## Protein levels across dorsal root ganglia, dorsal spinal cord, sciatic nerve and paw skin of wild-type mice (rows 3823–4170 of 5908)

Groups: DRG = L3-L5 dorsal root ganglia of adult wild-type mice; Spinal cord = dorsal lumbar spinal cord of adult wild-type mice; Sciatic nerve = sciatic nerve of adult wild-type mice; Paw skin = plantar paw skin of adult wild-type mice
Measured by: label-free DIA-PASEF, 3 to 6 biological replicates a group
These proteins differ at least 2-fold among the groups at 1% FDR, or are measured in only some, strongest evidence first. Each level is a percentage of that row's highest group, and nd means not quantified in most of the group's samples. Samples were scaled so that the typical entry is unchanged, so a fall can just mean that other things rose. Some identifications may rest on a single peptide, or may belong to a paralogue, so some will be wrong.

gene,name,DRG,Spinal cord,Sciatic nerve,Paw skin
Rrs1,Ribosome biogenesis regulatory protein homolog,91,36,nd,100
Fggy,FGGY carbohydrate kinase domain-containing protein,28,31,100,nd
Cuta,Protein CutA,46,82,100,27
Coa7,Cytochrome c oxidase assembly factor 7,73,100,34,51
Cyb5r2,NADH-cytochrome b5 reductase 2,30,nd,100,nd
Fkbp7,Peptidyl-prolyl cis-trans isomerase FKBP7,43,nd,19,100
Rad23b,UV excision repair protein RAD23 homolog B,64,36,100,74
Dync1h1,Cytoplasmic dynein 1 heavy chain 1,100,79,73,44
Mlip,Muscular LMNA-interacting protein,27,nd,100,nd
Epn3,Epsin-3,94,38,38,100
Adal,,34,100,39,nd
Tm9sf1,Transmembrane 9 superfamily member 1,100,57,33,64
Nampt,Nicotinamide phosphoribosyltransferase,56,43,100,73
Stk3,Serine/threonine-protein kinase 3,100,64,92,39
Actr10,Actin-related protein 10,65,100,55,43
Echdc3,"Enoyl-CoA hydratase domain-containing protein 3, mitochondrial",25,51,100,nd
Mrpl38,Large ribosomal subunit protein mL38,100,73,36,97
Adgrl3,Adhesion G protein-coupled receptor L3,39,100,nd,nd
Rpa1,Replication protein A 70 kDa DNA-binding subunit,59,80,38,100
Lcp1/Pls3,Plastin-2,45,38,65,100
Cfi,Complement factor I,40,nd,100,31
Skt,Sickle tail protein,43,78,58,100
Arf5,ADP-ribosylation factor 5,71,100,40,71
Timmdc1,"Complex I assembly factor TIMMDC1, mitochondrial",93,100,45,37
Exosc4,Exosome complex component RRP41,73,39,93,100
Ica,,33,nd,100,56
Snx5,Sorting nexin-5,38,48,69,100
Ttc23l,Tetratricopeptide repeat protein 23-like,100,36,32,83
Wapl,Wings apart-like protein homolog,54,35,39,100
Ap3m1,AP-3 complex subunit mu-1,100,54,40,64
Nt5c,"5'(3')-deoxyribonucleotidase, cytosolic type",39,100,96,51
Afm,Afamin,18,nd,100,27
Isy1,Pre-mRNA-splicing factor ISY1 homolog,55,36,41,100
Ak3,"GTP:AMP phosphotransferase AK3, mitochondrial",62,100,91,43
Kank3,KN motif and ankyrin repeat domain-containing protein 3,73,30,100,nd
Shc4,SHC-transforming protein 4,30,nd,100,nd
Pnkd,Probable thioesterase PNKD,62,100,26,nd
Ppp2r5e,Serine/threonine-protein phosphatase 2A 56 kDa regulatory subunit epsilon isoform,49,100,48,42
Abcf3,ATP-binding cassette sub-family F member 3,84,53,43,100
Acp1,Low molecular weight phosphotyrosine protein phosphatase,42,100,83,73
Hnrnpul1,Heterogeneous nuclear ribonucleoprotein U-like protein 1,77,44,83,100
Dbnl,Drebrin-like protein,42,71,79,100
Vta1,Vacuolar protein sorting-associated protein VTA1 homolog,44,75,100,60
Gtf2i,General transcription factor II-I,75,42,51,100
Nfatc2ip,NFATC2-interacting protein,17,nd,31,100
Ccnt2,Cyclin-T2,17,nd,nd,100
Ttc38,Tetratricopeptide repeat protein 38,100,40,57,92
Kiaa0319,Dyslexia-associated protein KIAA0319 homolog,100,13,nd,nd
Prmt5,Protein arginine N-methyltransferase 5,54,100,44,52
Glt8d1,Glycosyltransferase 8 domain-containing protein 1,100,nd,77,24
Trappc14,Trafficking protein particle complex subunit 14,28,100,nd,nd
Bmp2k,BMP-2-inducible protein kinase,41,100,55,98
Mtor,Serine/threonine-protein kinase mTOR,84,92,48,100
Lpcat3,Lysophospholipid acyltransferase 5,65,29,40,100
Stam,Signal transducing adapter molecule 1,49,100,82,38
Cyp2s1,Cytochrome P450 2S1,100,87,32,64
Itpka,Inositol-trisphosphate 3-kinase A,33,31,100,nd
Msto1,Protein misato homolog 1,100,59,81,40
Eci2,Enoyl-CoA delta isomerase 2,100,87,59,39
Lrrc41,Leucine-rich repeat-containing protein 41,30,29,nd,100
Nsfl1c,NSFL1 cofactor p47,52,67,100,45
Ap4e1,AP-4 complex subunit epsilon-1,100,33,nd,50
Utp20,Small subunit processome component 20 homolog,63,22,nd,100
Atg4d,Cysteine protease ATG4D,21,100,nd,nd
Igfals,Insulin-like growth factor-binding protein complex acid labile subunit,nd,nd,100,17
Rfc5,Replication factor C subunit 5,45,29,nd,100
Nup54,Nuclear pore complex protein Nup54,72,40,53,100
Tra2a,Transformer-2 protein homolog alpha,80,48,28,100
Fyttd1,UAP56-interacting factor,91,84,37,100
Cnpy2,Protein canopy homolog 2,100,36,59,67
Cryz,Quinone oxidoreductase,49,100,63,45
Ubp1,Upstream-binding protein 1,47,100,34,49
Fam98a,Protein FAM98A,100,45,35,45
Hspa13,Heat shock 70 kDa protein 13,41,49,36,100
Washc5,WASH complex subunit 5,100,62,62,43
Usp48,Ubiquitin carboxyl-terminal hydrolase 48,100,nd,21,51
Sub1,Activated RNA polymerase II transcriptional coactivator p15,61,42,29,100
Tex2,Testis-expressed protein 2,100,45,51,40
Dnaja4,DnaJ homolog subfamily A member 4,86,100,99,35
Nmt2,Glycylpeptide N-tetradecanoyltransferase 2,64,49,38,100
Capzb,F-actin-capping protein subunit beta,77,89,37,100
Pde4dip,Myomegalin,100,64,nd,29
Hdgfl3,Hepatoma-derived growth factor-related protein 3,100,87,84,36
Slit2,Slit homolog 2 protein,32,33,100,nd
Ivns1abp,Influenza virus NS1A-binding protein homolog,66,30,47,100
Slc20a2,Sodium-dependent phosphate transporter 2,62,100,27,nd
Cndp2,Cytosolic non-specific dipeptidase,46,64,100,65
Osbpl1a,Oxysterol-binding protein-related protein 1,44,92,100,52
Homer3,Homer protein homolog 3,100,97,75,32
Naa20,N-alpha-acetyltransferase 20,100,62,38,85
Stag2,Cohesin subunit SA-2,68,40,100,79
Rprd1a,Regulation of nuclear pre-mRNA domain-containing protein 1A,100,91,68,41
Eif4g2,Eukaryotic translation initiation factor 4 gamma 2,84,46,52,100
Dtx2,Probable E3 ubiquitin-protein ligase DTX2,23,nd,nd,100
Tcn2,Transcobalamin-2,37,nd,100,42
Gmds,"GDP-mannose 4,6 dehydratase",47,55,100,51
Ppp2ca,Serine/threonine-protein phosphatase 2A catalytic subunit alpha isoform,46,100,33,95
Prorsd1,Prolyl-tRNA synthetase associated domain-containing protein 1,43,37,100,56
Ints7,Integrator complex subunit 7,50,34,37,100
Sf1,Splicing factor 1,100,45,42,79
Ddx28,Probable ATP-dependent RNA helicase DDX28,38,33,nd,100
Man2c1,Alpha-mannosidase 2C1,89,56,100,46
Atp6v0a2,V-type proton ATPase 116 kDa subunit a 2,69,40,nd,100
Snx16,Sorting nexin-16,52,100,41,nd
Clybl,"Citramalyl-CoA lyase, mitochondrial",56,100,40,43
Gopc,Golgi-associated PDZ and coiled-coil motif-containing protein,100,41,44,78
Scn9a,Sodium channel protein type 9 subunit alpha,100,40,51,nd
Mocos,Molybdenum cofactor sulfurase,26,nd,nd,100
Ykt6,Synaptobrevin homolog YKT6,48,100,72,87
Arf6,ADP-ribosylation factor 6,39,59,45,100
Micu2,"Calcium uptake protein 2, mitochondrial",35,36,58,100
Sec24a,Protein transport protein Sec24A,100,60,43,65
Cdk2,Cyclin-dependent kinase 2,15,nd,nd,100
Rbm26,RNA-binding protein 26,69,51,35,100
Prpf4b,,81,52,38,100
Rab9b,Ras-related protein Rab-9B,69,100,33,nd
Sos1,Son of sevenless homolog 1,89,100,95,42
Cct7,T-complex protein 1 subunit eta,100,89,47,78
Btbd11,,nd,100,31,59
Gnpda2,Glucosamine-6-phosphate deaminase 2,61,100,69,38
Atrnl1,Attractin-like protein 1,100,29,nd,nd
Mtss1,Protein MTSS 1,100,38,60,nd
Chml,Rab proteins geranylgeranyltransferase component A 2,38,32,100,nd
Eif3a,Eukaryotic translation initiation factor 3 subunit A,100,53,50,98
Tmem175,Endosomal/lysosomal proton channel TMEM175,100,27,31,27
Gars1,Glycine--tRNA ligase,82,48,100,87
Smg8,Nonsense-mediated mRNA decay factor SMG8,62,37,100,89
Mrc1,Macrophage mannose receptor 1,29,nd,65,100
Ppp1r18,Phostensin,62,36,100,86
Atp11c,Phospholipid-transporting ATPase 11C,100,93,42,38
Golm2,Protein GOLM2,100,35,nd,nd
Mmp14,Matrix metalloproteinase-14,25,nd,38,100
Triqk,Triple QxxK/R motif-containing protein,27,100,nd,nd
Prkd2,Serine/threonine-protein kinase D2,26,nd,29,100
Psph,Phosphoserine phosphatase,44,46,38,100
Xrcc6,X-ray repair cross-complementing protein 6,49,39,65,100
C5ar1,C5a anaphylatoxin chemotactic receptor 1,24,nd,100,78
Pcca,"Propionyl-CoA carboxylase alpha chain, mitochondrial",69,100,78,40
Pold2,DNA polymerase delta subunit 2,56,24,44,100
Bak1,Bcl-2 homologous antagonist/killer,24,38,27,100
Grk2,Beta-adrenergic receptor kinase 1,94,100,54,46
Mknk1,MAP kinase-interacting serine/threonine-protein kinase 1,100,32,84,59
Ltbp4,Latent-transforming growth factor beta-binding protein 4,37,nd,79,100
Spire1,Protein spire homolog 1,100,89,31,nd
Timm9,Mitochondrial import inner membrane translocase subunit Tim9,86,100,28,nd
Cfp,Properdin,24,nd,100,42
Pip4p2,"Type 2 phosphatidylinositol 4,5-bisphosphate 4-phosphatase",100,40,nd,32
Ccdc92,Coiled-coil domain-containing protein 92,100,99,46,nd
Thada,tRNA (32-2'-O)-methyltransferase regulator THADA,26,24,44,100
Cryzl1,Quinone oxidoreductase-like protein 1,39,80,100,46
Dcxr,L-xylulose reductase,34,67,100,60
Pde6d,"Retinal rod rhodopsin-sensitive cGMP 3',5'-cyclic phosphodiesterase subunit delta",61,100,84,33
Nubpl,Iron-sulfur cluster transfer protein NUBPL,100,91,77,34
Cul2,Cullin-2,82,100,73,45
Ces1/Ces1c/Ces1d,Liver carboxylesterase 1,17,nd,100,nd
Pex1,Peroxisomal ATPase PEX1,100,92,30,nd
Mgll,Monoglyceride lipase,44,66,87,100
Cep170b,Centrosomal protein of 170 kDa protein B,100,64,44,55
Slc30a5,Proton-coupled zinc antiporter SLC30A5,100,nd,26,39
Ranbp6,Ran-binding protein 6,80,100,31,nd
Get1,Guided entry of tail-anchored proteins factor 1,100,68,33,nd
Acly,ATP-citrate synthase,71,48,100,43
Cap1,Adenylyl cyclase-associated protein 1,60,45,100,65
Rab2b,Ras-related protein Rab-2B,99,100,53,34
Gba2,Non-lysosomal glucosylceramidase,41,100,49,37
Acat2,"Acetyl-CoA acetyltransferase, cytosolic",56,76,100,42
Cops4,COP9 signalosome complex subunit 4,58,98,100,46
Eif1ad,Probable RNA-binding protein EIF1AD,45,19,41,100
Wdr41,WD repeat-containing protein 41,41,100,47,66
Dcaf5,DDB1- and CUL4-associated factor 5,100,35,nd,64
Pkm,Pyruvate kinase PKM,41,97,100,71
Gm10881,,12,48,34,100
Mid1ip1,Mid1-interacting protein 1,82,40,44,100
Ctr9,RNA polymerase-associated protein CTR9 homolog,77,84,36,100
Rft1,Man(5)GlcNAc(2)-PP-dolichol translocation protein RFT1,75,29,100,76
Cdk14,Cyclin-dependent kinase 14,55,100,45,nd
Psmc6,26S proteasome regulatory subunit 10B,74,49,45,100
Spcs1,Signal peptidase complex subunit 1,82,49,40,100
Txndc5,Thioredoxin domain-containing protein 5,89,40,100,72
Prdx2,Peroxiredoxin-2,57,89,100,43
Cep41,Centrosomal protein of 41 kDa,31,100,29,nd
Pbxip1,Pre-B-cell leukemia transcription factor-interacting protein 1,23,63,100,58
Thoc3,THO complex subunit 3,57,73,35,100
Trpv4,Transient receptor potential cation channel subfamily V member 4,nd,nd,21,100
Siglec1,Sialoadhesin,41,nd,100,31
Camk1d,Calcium/calmodulin-dependent protein kinase type 1D,38,100,49,48
Tpd52l2,Tumor protein D54,58,100,97,41
Rabif,Guanine nucleotide exchange factor MSS4,36,45,100,54
Map3k19,Mitogen-activated protein kinase kinase kinase 19,100,34,26,nd
Trmt112,Multifunctional methyltransferase subunit TRM112-like protein,64,62,39,100
Sap30bp,SAP30-binding protein,47,59,24,100
Pgrmc2,Membrane-associated progesterone receptor component 2,87,44,100,83
Sec16a,Protein transport protein Sec16A,100,63,38,99
Zfyve1,Zinc finger FYVE domain-containing protein 1,33,100,39,nd
Ascc2,Activating signal cointegrator 1 complex subunit 2,59,25,nd,100
Usp11,Ubiquitin carboxyl-terminal hydrolase 11,100,97,31,nd
Timm17b,Mitochondrial import inner membrane translocase subunit Tim17-B,52,100,34,68
Ass1,Argininosuccinate synthase,40,100,79,75
Mgrn1,E3 ubiquitin-protein ligase MGRN1,31,88,nd,100
Nub1,NEDD8 ultimate buster 1,100,38,73,92
Ap4s1,AP-4 complex subunit sigma-1,100,19,nd,43
Akr7a2,Aflatoxin B1 aldehyde reductase member 2,48,100,70,42
Shmt1/Shmt2,"Serine hydroxymethyltransferase, cytosolic",nd,45,31,100
Rbm14,RNA-binding protein 14,56,46,48,100
Slc12a4,Solute carrier family 12 member 4,94,41,100,61
Nudt12,NAD-capped RNA hydrolase NUDT12,100,48,73,39
Ndufab1,"Acyl carrier protein, mitochondrial",100,91,31,32
Arhgap12,Rho GTPase-activating protein 12,100,65,77,40
Rbm42,RNA-binding protein 42,26,18,nd,100
Slc1a5,Neutral amino acid transporter B(0),34,nd,100,48
Stard10,START domain-containing protein 10,52,64,100,40
Procr,Endothelial protein C receptor,20,nd,100,nd
Dnm2/Dnm3,Dynamin-2,67,100,72,39
Camlg,Guided entry of tail-anchored proteins factor CAMLG,100,78,44,nd
C8g,Complement component C8 gamma chain,38,12,78,100
Hnrnph1/Hnrnph2,Heterogeneous nuclear ribonucleoprotein H,100,81,40,43
Eno3,Beta-enolase,13,42,100,79
Snx4,Sorting nexin-4,46,100,91,54
Mcee,"Methylmalonyl-CoA epimerase, mitochondrial",35,100,63,nd
Abitram,Protein Abitram,16,nd,nd,100
Ptpra,Receptor-type tyrosine-protein phosphatase alpha,46,100,66,43
Kpnb1,Importin subunit beta-1,48,50,100,59
Mrps35,Small ribosomal subunit protein mS35,100,62,45,34
Vgf,Neurosecretory protein VGF,42,100,25,nd
Sfswap,"Splicing factor, suppressor of white-apricot homolog",23,100,nd,40
Dhx15,ATP-dependent RNA helicase DHX15,74,45,58,100
Pctp,Phosphatidylcholine transfer protein,57,46,100,37
Rpl29,Large ribosomal subunit protein eL29,100,31,44,75
Vcam1,Vascular cell adhesion protein 1,39,100,74,44
Gmpr,GMP reductase 1,37,100,42,nd
Tpgs1,Tubulin polyglutamylase complex subunit 1,72,100,69,28
Shc3,SHC-transforming protein 3,20,100,29,nd
Mrpl12,Large ribosomal subunit protein bL12m,100,99,42,35
Fbxl16,F-box/LRR-repeat protein 16,70,100,43,nd
Kpna1/Kpna6,Importin subunit alpha-5,100,87,39,45
Anxa4/Anxa6,Annexin A4,100,80,29,66
Fhip1b,FHF complex subunit HOOK-interacting protein 1B,100,41,nd,nd
Vdac1,Non-selective voltage-gated ion channel VDAC1,47,100,38,38
Brsk1,Serine/threonine-protein kinase BRSK1,44,100,94,nd
Elp2,Elongator complex protein 2,45,65,44,100
Fads2,Acyl-CoA 6-desaturase,100,59,35,nd
Igf2bp2,Insulin-like growth factor 2 mRNA-binding protein 2,37,nd,100,53
Vps4b,Vacuolar protein sorting-associated protein 4B,83,44,92,100
Galnt16,Polypeptide N-acetylgalactosaminyltransferase 16,32,100,80,nd
Cdh7,Cadherin-7,nd,20,100,nd
Add3,Gamma-adducin,55,61,100,41
Jph4,Junctophilin-4,100,36,nd,nd
Tom1l1,TOM1-like protein 1,33,50,34,100
Abhd11,sn-1-specific diacylglycerol lipase ABHD11,59,100,38,45
Lox,Protein-lysine 6-oxidase,21,nd,63,100
Hmgn2,Non-histone chromosomal protein HMG-17,45,40,21,100
Ankzf1,tRNA endonuclease ANKZF1,34,nd,37,100
Ddx5,Probable ATP-dependent RNA helicase DDX5,95,46,61,100
Hnrnph2,Heterogeneous nuclear ribonucleoprotein H2,100,88,44,71
Stag1/Stag2,Cohesin subunit SA-1,68,37,60,100
Zc3h18,Zinc finger CCCH domain-containing protein 18,59,32,33,100
Mpz,Myelin protein P0,56,41,100,27
Rbbp5,Retinoblastoma-binding protein 5,43,39,35,100
Col16a1,Collagen alpha-1(XVI) chain,25,nd,100,29
Slc25a18/Slc25a22,Mitochondrial glutamate carrier 2,42,100,nd,nd
Sat2,Thialysine N-epsilon-acetyltransferase,33,89,100,nd
Syvn1,E3 ubiquitin-protein ligase synoviolin,100,38,91,47
Psme4,Proteasome activator complex subunit 4,64,63,39,100
Aktip,AKT-interacting protein,100,52,34,56
Ugdh,UDP-glucose 6-dehydrogenase,28,nd,40,100
Mark1/Mark2/Mark3/…,Serine/threonine-protein kinase MARK1,66,100,79,38
Mrps2,Small ribosomal subunit protein uS2m,65,100,35,64
Ufc1,Ubiquitin-fold modifier-conjugating enzyme 1,48,72,100,42
Slc35a1,CMP-sialic acid transporter,100,50,60,25
Slc25a44,Solute carrier family 25 member 44,32,100,nd,nd
Ifih1,Interferon-induced helicase C domain-containing protein 1,26,100,42,nd
Snx14,Sorting nexin-14,100,59,82,28
Yap1,Transcriptional coactivator YAP1,37,nd,100,41
Map3k11,Mitogen-activated protein kinase kinase kinase 11,24,nd,80,100
Khdrbs1,"KH domain-containing, RNA-binding, signal transduction-associated protein 1",53,44,37,100
Eif1a/Eif1ax,Eukaryotic translation initiation factor 1A,80,41,46,100
Crym,Ketimine reductase mu-crystallin,100,82,36,nd
Jakmip1,Janus kinase and microtubule-interacting protein 1,100,40,nd,nd
Sf3a1,Splicing factor 3A subunit 1,44,62,52,100
Slc39a6,Zinc transporter ZIP6,34,100,nd,41
Crtac1,Cartilage acidic protein 1,84,100,36,nd
Gcc1,GRIP and coiled-coil domain-containing protein 1,100,99,nd,36
Rbfox1/Rbfox2/Rbfox3,RNA binding protein fox-1 homolog 1,100,38,nd,nd
Wnk1,Serine/threonine-protein kinase WNK1,46,100,59,74
Enah,Protein enabled homolog,59,100,46,82
Apeh,Acylamino-acid-releasing enzyme,61,84,100,45
Jpt1,Jupiter microtubule associated homolog 1,100,33,27,53
Dnajc3,DnaJ homolog subfamily C member 3,100,47,90,61
Mrps23,Small ribosomal subunit protein mS23,45,100,36,38
Mthfd2l,"Bifunctional methylenetetrahydrofolate dehydrogenase/cyclohydrolase 2, mitochondrial",31,100,nd,nd
Slc39a10,Zinc transporter ZIP10,57,100,39,nd
Med25,Mediator of RNA polymerase II transcription subunit 25,41,27,41,100
Scp2,Sterol carrier protein 2,74,64,100,37
Rab8a,Ras-related protein Rab-8A,44,82,62,100
Glrx5,"Glutaredoxin-related protein 5, mitochondrial",51,100,36,35
Sumo1,Small ubiquitin-related modifier 1,72,42,53,100
Mrpl28,Large ribosomal subunit protein bL28m,88,100,41,70
Pgls,6-phosphogluconolactonase,37,53,100,60
Micall2,MICAL-like protein 2,100,nd,83,31
Pus7l,Pseudouridylate synthase PUS7L,68,20,nd,100
Emd,Emerin,51,47,43,100
Fnbp1l,Formin-binding protein 1-like,36,100,nd,nd
Gorasp1,Golgi reassembly-stacking protein 1,100,53,43,57
Septin10,Septin-10,42,80,49,100
Spin1,Spindlin-1,100,42,72,59
Ubr2,E3 ubiquitin-protein ligase UBR2,100,42,51,50
Fyco1,FYVE and coiled-coil domain-containing protein 1,41,51,84,100
Grb10,Growth factor receptor-bound protein 10,43,84,100,41
Epb42,Protein 4.2,58,21,100,37
Uqcrc2,"Cytochrome b-c1 complex subunit 2, mitochondrial",45,100,40,40
Mtm1,Myotubularin,37,59,50,100
Chordc1,Cysteine and histidine-rich domain-containing protein 1,85,100,75,42
Usf2,Upstream stimulatory factor 2,50,100,31,98
Traf2,TNF receptor-associated factor 2,61,61,100,39
Vamp7,Vesicle-associated membrane protein 7,100,72,45,57
Nol9,Polynucleotide 5'-hydroxyl-kinase NOL9,73,35,nd,100
Saraf,Store-operated calcium entry-associated regulatory factor,100,61,57,29
Polr2b,DNA-directed RNA polymerase II subunit RPB2,84,52,49,100
Arpin,Arpin,46,81,100,70
Sympk,Symplekin,67,42,40,100
Aff4,AF4/FMR2 family member 4,36,26,nd,100
Lyst,Lysosomal-trafficking regulator,50,100,78,28
Cc2d1b,Coiled-coil and C2 domain-containing protein 1B,96,100,49,63
Fgd5,"FYVE, RhoGEF and PH domain-containing protein 5",19,nd,100,nd
Mlst8,Target of rapamycin complex subunit LST8,100,90,53,44
Fbxo22,F-box only protein 22,81,100,43,69
Cyp27a1,"Sterol 26-hydroxylase, mitochondrial",38,37,100,71
Dhrs4,Dehydrogenase/reductase SDR family member 4,52,58,39,100
Scn10a,Sodium channel protein type 10 subunit alpha,100,nd,35,nd
Sez6l,Seizure 6-like protein,24,100,nd,nd
Prpf6,Pre-mRNA-processing factor 6,76,47,51,100
Ankrd40,Ankyrin repeat domain-containing protein 40,31,30,100,nd
Exoc1,Exocyst complex component 1,100,56,59,50
Snrpf,Small nuclear ribonucleoprotein F,78,54,25,100
Napa,Alpha-soluble NSF attachment protein,63,100,59,37
Cstf3,Cleavage stimulation factor subunit 3,82,65,38,100
Psmc5,26S proteasome regulatory subunit 8,64,47,44,100
Exosc5,Exosome complex component RRP46,42,41,38,100
Eif4a3,Eukaryotic initiation factor 4A-III,57,56,45,100
Amn1,Protein AMN1 homolog,36,100,60,nd
Ssr3,Translocon-associated protein subunit gamma,100,36,32,69
Rcbtb1,RCC1 and BTB domain-containing protein 1,49,100,37,nd
Gmfg,Glia maturation factor gamma,25,nd,48,100
Cyp4x1,Cytochrome P450 4X1,100,52,34,nd
Rnf126,E3 ubiquitin-protein ligase RNF126,85,100,79,30
Pold1,DNA polymerase delta catalytic subunit,39,37,36,100
Smug1,Single-strand selective monofunctional uracil DNA glycosylase,33,38,100,86
Tgtp1/Tgtp2,T-cell-specific guanine nucleotide triphosphate-binding protein 1,28,nd,100,nd